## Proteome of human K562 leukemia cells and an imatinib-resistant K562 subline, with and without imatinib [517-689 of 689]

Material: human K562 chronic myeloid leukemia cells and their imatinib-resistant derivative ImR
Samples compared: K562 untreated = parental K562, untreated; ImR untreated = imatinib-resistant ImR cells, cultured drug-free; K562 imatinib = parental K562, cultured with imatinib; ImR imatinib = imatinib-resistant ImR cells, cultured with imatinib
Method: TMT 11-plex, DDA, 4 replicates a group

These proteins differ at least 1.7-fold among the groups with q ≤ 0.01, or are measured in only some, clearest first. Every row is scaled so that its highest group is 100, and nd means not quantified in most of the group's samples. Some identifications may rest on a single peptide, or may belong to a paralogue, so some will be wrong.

{"gene": "SLC39A14", "accession": "Q15043", "K562 untreated": 76, "ImR untreated": 100, "K562 imatinib": 53, "ImR imatinib": 99}
{"gene": "WRAP73", "accession": "Q9P2S5", "K562 untreated": 55, "ImR untreated": 100, "K562 imatinib": 62, "ImR imatinib": 90}
{"gene": "SPTA1", "accession": "P02549", "K562 untreated": 82, "ImR untreated": 57, "K562 imatinib": 100, "ImR imatinib": 59}
{"gene": "NUSAP1", "accession": "Q9BXS6", "K562 untreated": 100, "ImR untreated": 56, "K562 imatinib": 66, "ImR imatinib": 61}
{"gene": "TAL1", "accession": "P17542", "K562 untreated": 77, "ImR untreated": 66, "K562 imatinib": 100, "ImR imatinib": 43}
{"gene": "UPF3B", "accession": "Q9BZI7", "K562 untreated": 100, "ImR untreated": 65, "K562 imatinib": 99, "ImR imatinib": 55}
{"gene": "MAGOHB", "accession": "Q96A72", "K562 untreated": 50, "ImR untreated": 100, "K562 imatinib": 45, "ImR imatinib": 82}
{"gene": "TSC22D2", "accession": "O75157", "K562 untreated": 100, "ImR untreated": 56, "K562 imatinib": 81, "ImR imatinib": 54}
{"gene": "CENPE", "accession": "Q02224", "K562 untreated": 67, "ImR untreated": 68, "K562 imatinib": 52, "ImR imatinib": 100}
{"gene": "CKM", "accession": "P06732", "K562 untreated": 49, "ImR untreated": 99, "K562 imatinib": 61, "ImR imatinib": 100}
{"gene": "NMNAT1", "accession": "Q9HAN9", "K562 untreated": 79, "ImR untreated": 48, "K562 imatinib": 100, "ImR imatinib": 62}
{"gene": "SLC39A11", "accession": "Q8N1S5", "K562 untreated": 67, "ImR untreated": 47, "K562 imatinib": 100, "ImR imatinib": 54}
{"gene": "COPS5", "accession": "Q92905", "K562 untreated": 43, "ImR untreated": 100, "K562 imatinib": 42, "ImR imatinib": 77}
{"gene": "MRPL1", "accession": "Q9BYD6", "K562 untreated": 54, "ImR untreated": 100, "K562 imatinib": 44, "ImR imatinib": 81}
{"gene": "ARL6IP6", "accession": "Q8N6S5", "K562 untreated": 96, "ImR untreated": 57, "K562 imatinib": 100, "ImR imatinib": 61}
{"gene": "TSPO", "accession": "P30536", "K562 untreated": 55, "ImR untreated": 82, "K562 imatinib": 79, "ImR imatinib": 100}
{"gene": "ATP5F1A", "accession": "P25705", "K562 untreated": 57, "ImR untreated": 100, "K562 imatinib": 63, "ImR imatinib": 87}
{"gene": "PEPD", "accession": "P12955", "K562 untreated": 56, "ImR untreated": 100, "K562 imatinib": 76, "ImR imatinib": 100}
{"gene": "MYO18B", "accession": "Q8IUG5", "K562 untreated": 64, "ImR untreated": 46, "K562 imatinib": 100, "ImR imatinib": 56}
{"gene": "WT1", "accession": "P19544", "K562 untreated": 100, "ImR untreated": 55, "K562 imatinib": 46, "ImR imatinib": 55}
{"gene": "GNPNAT1", "accession": "Q96EK6", "K562 untreated": 44, "ImR untreated": 100, "K562 imatinib": 42, "ImR imatinib": 93}
{"gene": "NPTN", "accession": "Q9Y639", "K562 untreated": 88, "ImR untreated": 54, "K562 imatinib": 100, "ImR imatinib": 64}
{"gene": "RFT1", "accession": "Q96AA3", "K562 untreated": 57, "ImR untreated": 80, "K562 imatinib": 63, "ImR imatinib": 100}
{"gene": "CUTC", "accession": "Q9NTM9", "K562 untreated": 84, "ImR untreated": 75, "K562 imatinib": 100, "ImR imatinib": 55}
{"gene": "TMEM33", "accession": "P57088", "K562 untreated": 54, "ImR untreated": 100, "K562 imatinib": 61, "ImR imatinib": 100}
{"gene": "MTF2", "accession": "Q9Y483", "K562 untreated": 91, "ImR untreated": 55, "K562 imatinib": 100, "ImR imatinib": 54}
{"gene": "DIPK2A", "accession": "Q8NDZ4", "K562 untreated": 54, "ImR untreated": 73, "K562 imatinib": 49, "ImR imatinib": 100}
{"gene": "ZNF768", "accession": "Q9H5H4", "K562 untreated": 85, "ImR untreated": 52, "K562 imatinib": 100, "ImR imatinib": 54}
{"gene": "LPA", "accession": "P08519", "K562 untreated": 42, "ImR untreated": 92, "K562 imatinib": 65, "ImR imatinib": 100}
{"gene": "ZNF672", "accession": "Q499Z4", "K562 untreated": 57, "ImR untreated": 95, "K562 imatinib": 69, "ImR imatinib": 100}
{"gene": "NDUFA7", "accession": "O95182", "K562 untreated": 48, "ImR untreated": 98, "K562 imatinib": 50, "ImR imatinib": 100}
{"gene": "CARD9", "accession": "Q9H257", "K562 untreated": 100, "ImR untreated": 52, "K562 imatinib": 81, "ImR imatinib": 62}
{"gene": "MT-ND1", "accession": "P03886", "K562 untreated": 50, "ImR untreated": 93, "K562 imatinib": 70, "ImR imatinib": 100}
{"gene": "LRRC42", "accession": "Q9Y546", "K562 untreated": 100, "ImR untreated": 46, "K562 imatinib": 89, "ImR imatinib": 54}
{"gene": "FAM50A", "accession": "Q14320", "K562 untreated": 100, "ImR untreated": 50, "K562 imatinib": 70, "ImR imatinib": 47}
{"gene": "FKBP7", "accession": "Q9Y680", "K562 untreated": 85, "ImR untreated": 56, "K562 imatinib": 100, "ImR imatinib": 52}
{"gene": "XK", "accession": "P51811", "K562 untreated": 50, "ImR untreated": 68, "K562 imatinib": 47, "ImR imatinib": 100}
{"gene": "CLIC6", "accession": "Q96NY7", "K562 untreated": 57, "ImR untreated": 95, "K562 imatinib": 63, "ImR imatinib": 100}
{"gene": "ME1", "accession": "P48163", "K562 untreated": 100, "ImR untreated": 64, "K562 imatinib": 81, "ImR imatinib": 52}
{"gene": "SORD", "accession": "Q00796", "K562 untreated": 69, "ImR untreated": 61, "K562 imatinib": 100, "ImR imatinib": 54}
{"gene": "SMAD1", "accession": "Q15797", "K562 untreated": 47, "ImR untreated": 98, "K562 imatinib": 59, "ImR imatinib": 100}
{"gene": "USP17L3", "accession": "A6NCW0", "K562 untreated": 100, "ImR untreated": 65, "K562 imatinib": 68, "ImR imatinib": 56}
{"gene": "CENPVL1", "accession": "A0A0U1RR11", "K562 untreated": 55, "ImR untreated": 77, "K562 imatinib": 66, "ImR imatinib": 100}
{"gene": "ADAMTS3", "accession": "O15072", "K562 untreated": 59, "ImR untreated": 98, "K562 imatinib": 57, "ImR imatinib": 100}
{"gene": "ORC4", "accession": "O43929", "K562 untreated": 42, "ImR untreated": 100, "K562 imatinib": 48, "ImR imatinib": 97}
{"gene": "CHST2", "accession": "Q9Y4C5", "K562 untreated": 54, "ImR untreated": 82, "K562 imatinib": 76, "ImR imatinib": 100}
{"gene": "NQO2", "accession": "P16083", "K562 untreated": 100, "ImR untreated": 57, "K562 imatinib": 98, "ImR imatinib": 59}
{"gene": "ARRB1", "accession": "P49407", "K562 untreated": 95, "ImR untreated": 68, "K562 imatinib": 100, "ImR imatinib": 55}
{"gene": "PDP1", "accession": "Q9P0J1", "K562 untreated": 50, "ImR untreated": 83, "K562 imatinib": 61, "ImR imatinib": 100}
{"gene": "SDC3", "accession": "O75056", "K562 untreated": 79, "ImR untreated": 56, "K562 imatinib": 100, "ImR imatinib": 60}
{"gene": "TTI2", "accession": "Q6NXR4", "K562 untreated": 44, "ImR untreated": 100, "K562 imatinib": 47, "ImR imatinib": 91}
{"gene": "TLCD4", "accession": "Q96MV1", "K562 untreated": 54, "ImR untreated": 73, "K562 imatinib": 100, "ImR imatinib": 83}
{"gene": "ITGB2", "accession": "P05107", "K562 untreated": 95, "ImR untreated": 50, "K562 imatinib": 100, "ImR imatinib": 63}
{"gene": "UBE2H", "accession": "P62256", "K562 untreated": 92, "ImR untreated": 61, "K562 imatinib": 100, "ImR imatinib": 52}
{"gene": "PSMD6", "accession": "Q15008", "K562 untreated": 49, "ImR untreated": 86, "K562 imatinib": 62, "ImR imatinib": 100}
{"gene": "SDF4", "accession": "Q9BRK5", "K562 untreated": 100, "ImR untreated": 66, "K562 imatinib": 98, "ImR imatinib": 49}
{"gene": "DEF6", "accession": "Q9H4E7", "K562 untreated": 100, "ImR untreated": 55, "K562 imatinib": 98, "ImR imatinib": 57}
{"gene": "POLR2J", "accession": "P52435", "K562 untreated": 46, "ImR untreated": 100, "K562 imatinib": 43, "ImR imatinib": 83}
{"gene": "SH2D2A", "accession": "Q9NP31", "K562 untreated": 48, "ImR untreated": 99, "K562 imatinib": 47, "ImR imatinib": 100}
{"gene": "NDUFS3", "accession": "O75489", "K562 untreated": 46, "ImR untreated": 100, "K562 imatinib": 51, "ImR imatinib": 81}
{"gene": "CYBA", "accession": "P13498", "K562 untreated": 100, "ImR untreated": 48, "K562 imatinib": 74, "ImR imatinib": 51}
{"gene": "AP2S1", "accession": "P53680", "K562 untreated": 51, "ImR untreated": 65, "K562 imatinib": 71, "ImR imatinib": 100}
{"gene": "NXN", "accession": "Q6DKJ4", "K562 untreated": 51, "ImR untreated": 100, "K562 imatinib": 67, "ImR imatinib": 84}
{"gene": "ELAPOR2", "accession": "A8MWY0", "K562 untreated": 96, "ImR untreated": 53, "K562 imatinib": 100, "ImR imatinib": 64}
{"gene": "ZFYVE1", "accession": "Q9HBF4", "K562 untreated": 52, "ImR untreated": 100, "K562 imatinib": 71, "ImR imatinib": 76}
{"gene": "KIAA1586", "accession": "Q9HCI6", "K562 untreated": 48, "ImR untreated": 99, "K562 imatinib": 52, "ImR imatinib": 100}
{"gene": "SPTBN2", "accession": "O15020", "K562 untreated": 100, "ImR untreated": 55, "K562 imatinib": 84, "ImR imatinib": 53}
{"gene": "IRAG2", "accession": "Q12912", "K562 untreated": 87, "ImR untreated": 53, "K562 imatinib": 100, "ImR imatinib": 53}
{"gene": "CDCA5", "accession": "Q96FF9", "K562 untreated": 100, "ImR untreated": 69, "K562 imatinib": 50, "ImR imatinib": 62}
{"gene": "MRPS18A", "accession": "Q9NVS2", "K562 untreated": 67, "ImR untreated": 100, "K562 imatinib": 57, "ImR imatinib": 89}
{"gene": "RNF25", "accession": "Q96BH1", "K562 untreated": 68, "ImR untreated": 100, "K562 imatinib": 56, "ImR imatinib": 75}
{"gene": "SLC44A2", "accession": "Q8IWA5", "K562 untreated": 56, "ImR untreated": 98, "K562 imatinib": 84, "ImR imatinib": 100}
{"gene": "GPATCH2", "accession": "Q9NW75", "K562 untreated": 56, "ImR untreated": 88, "K562 imatinib": 50, "ImR imatinib": 100}
{"gene": "WASF2", "accession": "Q9Y6W5", "K562 untreated": 100, "ImR untreated": 75, "K562 imatinib": 97, "ImR imatinib": 57}
{"gene": "ANP32A", "accession": "P39687", "K562 untreated": 88, "ImR untreated": 54, "K562 imatinib": 100, "ImR imatinib": 45}
{"gene": "TBPL1", "accession": "P62380", "K562 untreated": 65, "ImR untreated": 93, "K562 imatinib": 56, "ImR imatinib": 100}
{"gene": "SFXN1", "accession": "Q9H9B4", "K562 untreated": 51, "ImR untreated": 100, "K562 imatinib": 55, "ImR imatinib": 94}
{"gene": "ELOVL1", "accession": "Q9BW60", "K562 untreated": 77, "ImR untreated": 55, "K562 imatinib": 100, "ImR imatinib": 58}
{"gene": "RPUSD4", "accession": "Q96CM3", "K562 untreated": 70, "ImR untreated": 78, "K562 imatinib": 49, "ImR imatinib": 100}
{"gene": "PDCD2L", "accession": "Q9BRP1", "K562 untreated": 69, "ImR untreated": 100, "K562 imatinib": 54, "ImR imatinib": 96}
{"gene": "CTSA", "accession": "P10619", "K562 untreated": 78, "ImR untreated": 57, "K562 imatinib": 100, "ImR imatinib": 60}
{"gene": "SMARCE1", "accession": "Q969G3", "K562 untreated": 100, "ImR untreated": 69, "K562 imatinib": 91, "ImR imatinib": 57}
{"gene": "UBE2S", "accession": "Q16763", "K562 untreated": 89, "ImR untreated": 100, "K562 imatinib": 48, "ImR imatinib": 92}
{"gene": "ZCRB1", "accession": "Q8TBF4", "K562 untreated": 84, "ImR untreated": 63, "K562 imatinib": 100, "ImR imatinib": 48}
{"gene": "POT1", "accession": "Q9NUX5", "K562 untreated": 50, "ImR untreated": 72, "K562 imatinib": 46, "ImR imatinib": 100}
{"gene": "COPS3", "accession": "Q9UNS2", "K562 untreated": 55, "ImR untreated": 100, "K562 imatinib": 57, "ImR imatinib": 99}
{"gene": "GNB4", "accession": "Q9HAV0", "K562 untreated": 71, "ImR untreated": 92, "K562 imatinib": 54, "ImR imatinib": 100}
{"gene": "RFC5", "accession": "P40937", "K562 untreated": 56, "ImR untreated": 95, "K562 imatinib": 57, "ImR imatinib": 100}
{"gene": "C6orf47", "accession": "O95873", "K562 untreated": 100, "ImR untreated": 59, "K562 imatinib": 74, "ImR imatinib": 57}
{"gene": "ANP32E", "accession": "Q9BTT0", "K562 untreated": 90, "ImR untreated": 61, "K562 imatinib": 100, "ImR imatinib": 52}
{"gene": "AP3S1", "accession": "Q92572", "K562 untreated": 52, "ImR untreated": 88, "K562 imatinib": 57, "ImR imatinib": 100}
{"gene": "ATF2", "accession": "P15336", "K562 untreated": 100, "ImR untreated": 58, "K562 imatinib": 93, "ImR imatinib": 68}
{"gene": "LCP1", "accession": "P13796", "K562 untreated": 100, "ImR untreated": 56, "K562 imatinib": 82, "ImR imatinib": 58}
{"gene": "PLEKHA2", "accession": "Q9HB19", "K562 untreated": 100, "ImR untreated": 57, "K562 imatinib": 98, "ImR imatinib": 73}
{"gene": "ANAPC5", "accession": "Q9UJX4", "K562 untreated": 55, "ImR untreated": 80, "K562 imatinib": 55, "ImR imatinib": 100}
{"gene": "AXL", "accession": "P30530", "K562 untreated": 48, "ImR untreated": 100, "K562 imatinib": 54, "ImR imatinib": 89}
{"gene": "CLPP", "accession": "Q16740", "K562 untreated": 55, "ImR untreated": 100, "K562 imatinib": 58, "ImR imatinib": 86}
{"gene": "GSDME", "accession": "O60443", "K562 untreated": 86, "ImR untreated": 57, "K562 imatinib": 100, "ImR imatinib": 57}
{"gene": "OSBPL11", "accession": "Q9BXB4", "K562 untreated": 54, "ImR untreated": 79, "K562 imatinib": 54, "ImR imatinib": 100}
{"gene": "NOTCH2", "accession": "Q04721", "K562 untreated": 48, "ImR untreated": 77, "K562 imatinib": 68, "ImR imatinib": 100}
{"gene": "EIF3E", "accession": "P60228", "K562 untreated": 56, "ImR untreated": 100, "K562 imatinib": 58, "ImR imatinib": 81}
{"gene": "SNU13", "accession": "P55769", "K562 untreated": 52, "ImR untreated": 100, "K562 imatinib": 50, "ImR imatinib": 84}
{"gene": "NAA11", "accession": "Q9BSU3", "K562 untreated": 54, "ImR untreated": 95, "K562 imatinib": 57, "ImR imatinib": 100}
{"gene": "IRF2", "accession": "P14316", "K562 untreated": 100, "ImR untreated": 62, "K562 imatinib": 83, "ImR imatinib": 52}
{"gene": "PPP3CA", "accession": "Q08209", "K562 untreated": 53, "ImR untreated": 100, "K562 imatinib": 56, "ImR imatinib": 99}
{"gene": "ATP5F1E", "accession": "P56381", "K562 untreated": 64, "ImR untreated": 100, "K562 imatinib": 51, "ImR imatinib": 98}
{"gene": "IMP3", "accession": "Q9NV31", "K562 untreated": 51, "ImR untreated": 100, "K562 imatinib": 48, "ImR imatinib": 83}
{"gene": "DGKE", "accession": "P52429", "K562 untreated": 63, "ImR untreated": 100, "K562 imatinib": 57, "ImR imatinib": 95}
{"gene": "NXF2", "accession": "Q9GZY0", "K562 untreated": 85, "ImR untreated": 54, "K562 imatinib": 100, "ImR imatinib": 59}
{"gene": "RNF5", "accession": "Q99942", "K562 untreated": 48, "ImR untreated": 100, "K562 imatinib": 52, "ImR imatinib": 78}
{"gene": "PDF", "accession": "Q9HBH1", "K562 untreated": 65, "ImR untreated": 80, "K562 imatinib": 56, "ImR imatinib": 100}
{"gene": "CD320", "accession": "Q9NPF0", "K562 untreated": 100, "ImR untreated": 94, "K562 imatinib": 57, "ImR imatinib": 100}
{"gene": "DNAAF5", "accession": "Q86Y56", "K562 untreated": 57, "ImR untreated": 100, "K562 imatinib": 58, "ImR imatinib": 98}
{"gene": "C4orf33", "accession": "Q8N1A6", "K562 untreated": 100, "ImR untreated": 51, "K562 imatinib": 82, "ImR imatinib": 59}
{"gene": "STAT6", "accession": "P42226", "K562 untreated": 99, "ImR untreated": 54, "K562 imatinib": 100, "ImR imatinib": 63}
{"gene": "FBXO5", "accession": "Q9UKT4", "K562 untreated": 88, "ImR untreated": 100, "K562 imatinib": 54, "ImR imatinib": 100}
{"gene": "PHB1", "accession": "P35232", "K562 untreated": 49, "ImR untreated": 100, "K562 imatinib": 54, "ImR imatinib": 91}
{"gene": "OSTF1", "accession": "Q92882", "K562 untreated": 100, "ImR untreated": 54, "K562 imatinib": 66, "ImR imatinib": 49}
{"gene": "DNMT3A", "accession": "Q9Y6K1", "K562 untreated": 49, "ImR untreated": 65, "K562 imatinib": 100, "ImR imatinib": 80}
{"gene": "IDI1", "accession": "Q13907", "K562 untreated": 56, "ImR untreated": 100, "K562 imatinib": 52, "ImR imatinib": 84}
{"gene": "TTYH3", "accession": "Q9C0H2", "K562 untreated": 58, "ImR untreated": 86, "K562 imatinib": 74, "ImR imatinib": 100}
{"gene": "VAMP7", "accession": "P51809", "K562 untreated": 100, "ImR untreated": 57, "K562 imatinib": 94, "ImR imatinib": 62}
{"gene": "SASS6", "accession": "Q6UVJ0", "K562 untreated": 81, "ImR untreated": 100, "K562 imatinib": 56, "ImR imatinib": 92}
{"gene": "CDK1", "accession": "P06493", "K562 untreated": 64, "ImR untreated": 100, "K562 imatinib": 54, "ImR imatinib": 91}
{"gene": "MME", "accession": "P08473", "K562 untreated": 57, "ImR untreated": 100, "K562 imatinib": 70, "ImR imatinib": 100}
{"gene": "TANK", "accession": "Q92844", "K562 untreated": 100, "ImR untreated": 52, "K562 imatinib": 96, "ImR imatinib": 56}
{"gene": "ZNF93", "accession": "P35789", "K562 untreated": 52, "ImR untreated": 96, "K562 imatinib": 64, "ImR imatinib": 100}
{"gene": "SERF2", "accession": "P84101", "K562 untreated": 100, "ImR untreated": 72, "K562 imatinib": 56, "ImR imatinib": 54}
{"gene": "CENPQ", "accession": "Q7L2Z9", "K562 untreated": 79, "ImR untreated": 64, "K562 imatinib": 52, "ImR imatinib": 100}
{"gene": "MACC1", "accession": "Q6ZN28", "K562 untreated": 57, "ImR untreated": 75, "K562 imatinib": 61, "ImR imatinib": 100}
{"gene": "UGCG", "accession": "Q16739", "K562 untreated": 54, "ImR untreated": 79, "K562 imatinib": 62, "ImR imatinib": 100}
{"gene": "RFC3", "accession": "P40938", "K562 untreated": 55, "ImR untreated": 94, "K562 imatinib": 54, "ImR imatinib": 100}
{"gene": "GLCCI1", "accession": "Q86VQ1", "K562 untreated": 100, "ImR untreated": 55, "K562 imatinib": 98, "ImR imatinib": 70}
{"gene": "RFX5", "accession": "P48382", "K562 untreated": 100, "ImR untreated": 72, "K562 imatinib": 82, "ImR imatinib": 54}
{"gene": "TXNDC9", "accession": "O14530", "K562 untreated": 100, "ImR untreated": 63, "K562 imatinib": 68, "ImR imatinib": 55}
{"gene": "TGFBI", "accession": "Q15582", "K562 untreated": 56, "ImR untreated": 92, "K562 imatinib": 75, "ImR imatinib": 100}
{"gene": "BAG5", "accession": "Q9UL15", "K562 untreated": 53, "ImR untreated": 88, "K562 imatinib": 58, "ImR imatinib": 100}
{"gene": "CTTNBP2NL", "accession": "Q9P2B4", "K562 untreated": 64, "ImR untreated": 94, "K562 imatinib": 53, "ImR imatinib": 100}
{"gene": "STX6", "accession": "O43752", "K562 untreated": 53, "ImR untreated": 88, "K562 imatinib": 53, "ImR imatinib": 100}
{"gene": "C1orf52", "accession": "Q8N6N3", "K562 untreated": 83, "ImR untreated": 100, "K562 imatinib": 55, "ImR imatinib": 79}
{"gene": "IRAK4", "accession": "Q9NWZ3", "K562 untreated": 100, "ImR untreated": 56, "K562 imatinib": 82, "ImR imatinib": 60}
{"gene": "AK6", "accession": "Q9Y3D8", "K562 untreated": 56, "ImR untreated": 100, "K562 imatinib": 58, "ImR imatinib": 84}
{"gene": "SEPTIN7", "accession": "Q16181", "K562 untreated": 100, "ImR untreated": 60, "K562 imatinib": 80, "ImR imatinib": 56}
{"gene": "ZNF346", "accession": "Q9UL40", "K562 untreated": 100, "ImR untreated": 52, "K562 imatinib": 76, "ImR imatinib": 59}
{"gene": "COQ8A", "accession": "Q8NI60", "K562 untreated": 54, "ImR untreated": 88, "K562 imatinib": 61, "ImR imatinib": 100}
{"gene": "MRPS24", "accession": "Q96EL2", "K562 untreated": 60, "ImR untreated": 100, "K562 imatinib": 56, "ImR imatinib": 87}
{"gene": "PDLIM4", "accession": "P50479", "K562 untreated": 62, "ImR untreated": 100, "K562 imatinib": 56, "ImR imatinib": 98}
{"gene": "CDK7", "accession": "P50613", "K562 untreated": 58, "ImR untreated": 100, "K562 imatinib": 56, "ImR imatinib": 88}
{"gene": "ATP1B2", "accession": "P14415", "K562 untreated": 53, "ImR untreated": 61, "K562 imatinib": 100, "ImR imatinib": 71}
{"gene": "ABI1", "accession": "Q8IZP0", "K562 untreated": 100, "ImR untreated": 71, "K562 imatinib": 94, "ImR imatinib": 56}
{"gene": "MTERF3", "accession": "Q96E29", "K562 untreated": 59, "ImR untreated": 100, "K562 imatinib": 56, "ImR imatinib": 87}
{"gene": "SH3BGRL", "accession": "O75368", "K562 untreated": 100, "ImR untreated": 59, "K562 imatinib": 99, "ImR imatinib": 56}
{"gene": "GM2A", "accession": "P17900", "K562 untreated": 91, "ImR untreated": 57, "K562 imatinib": 100, "ImR imatinib": 54}
{"gene": "COASY", "accession": "Q13057", "K562 untreated": 55, "ImR untreated": 100, "K562 imatinib": 59, "ImR imatinib": 97}
{"gene": "CKAP2L", "accession": "Q8IYA6", "K562 untreated": 100, "ImR untreated": 53, "K562 imatinib": 56, "ImR imatinib": 70}
{"gene": "MAZ", "accession": "P56270", "K562 untreated": 100, "ImR untreated": 70, "K562 imatinib": 80, "ImR imatinib": 56}
{"gene": "ITPKC", "accession": "Q96DU7", "K562 untreated": 57, "ImR untreated": 75, "K562 imatinib": 66, "ImR imatinib": 100}
{"gene": "ALG3", "accession": "Q92685", "K562 untreated": 74, "ImR untreated": 89, "K562 imatinib": 55, "ImR imatinib": 100}
{"gene": "NDUFB5", "accession": "O43674", "K562 untreated": 57, "ImR untreated": 79, "K562 imatinib": 64, "ImR imatinib": 100}
{"gene": "ORAI1", "accession": "Q96D31", "K562 untreated": 80, "ImR untreated": 58, "K562 imatinib": 100, "ImR imatinib": 71}
{"gene": "NABP2", "accession": "Q9BQ15", "K562 untreated": 81, "ImR untreated": 61, "K562 imatinib": 100, "ImR imatinib": 56}
{"gene": "ADA", "accession": "P00813", "K562 untreated": 100, "ImR untreated": 54, "K562 imatinib": 82, "ImR imatinib": 61}
{"gene": "BPHL", "accession": "Q86WA6", "K562 untreated": 79, "ImR untreated": 62, "K562 imatinib": 100, "ImR imatinib": 56}
{"gene": "HNRNPCL1", "accession": "O60812", "K562 untreated": 100, "ImR untreated": 69, "K562 imatinib": 97, "ImR imatinib": 55}
{"gene": "NDUFC2", "accession": "O95298", "K562 untreated": 55, "ImR untreated": 83, "K562 imatinib": 60, "ImR imatinib": 100}
{"gene": "PRKAG1", "accession": "P54619", "K562 untreated": 55, "ImR untreated": 100, "K562 imatinib": 63, "ImR imatinib": 86}
{"gene": "POLR3C", "accession": "Q9BUI4", "K562 untreated": 62, "ImR untreated": 100, "K562 imatinib": 58, "ImR imatinib": 100}
{"gene": "DHRS3", "accession": "O75911", "K562 untreated": 60, "ImR untreated": 79, "K562 imatinib": 56, "ImR imatinib": 100}
{"gene": "NAB1", "accession": "Q13506", "K562 untreated": 72, "ImR untreated": 100, "K562 imatinib": 57, "ImR imatinib": 88}
{"gene": "TTC13", "accession": "Q8NBP0", "K562 untreated": 57, "ImR untreated": 86, "K562 imatinib": 62, "ImR imatinib": 100}
{"gene": "CCDC137", "accession": "Q6PK04", "K562 untreated": 100, "ImR untreated": 95, "K562 imatinib": 57, "ImR imatinib": 77}
{"gene": "CARHSP1", "accession": "Q9Y2V2", "K562 untreated": 84, "ImR untreated": 57, "K562 imatinib": 100, "ImR imatinib": 75}
{"gene": "FN1", "accession": "P02751", "K562 untreated": 58, "ImR untreated": 92, "K562 imatinib": 95, "ImR imatinib": 100}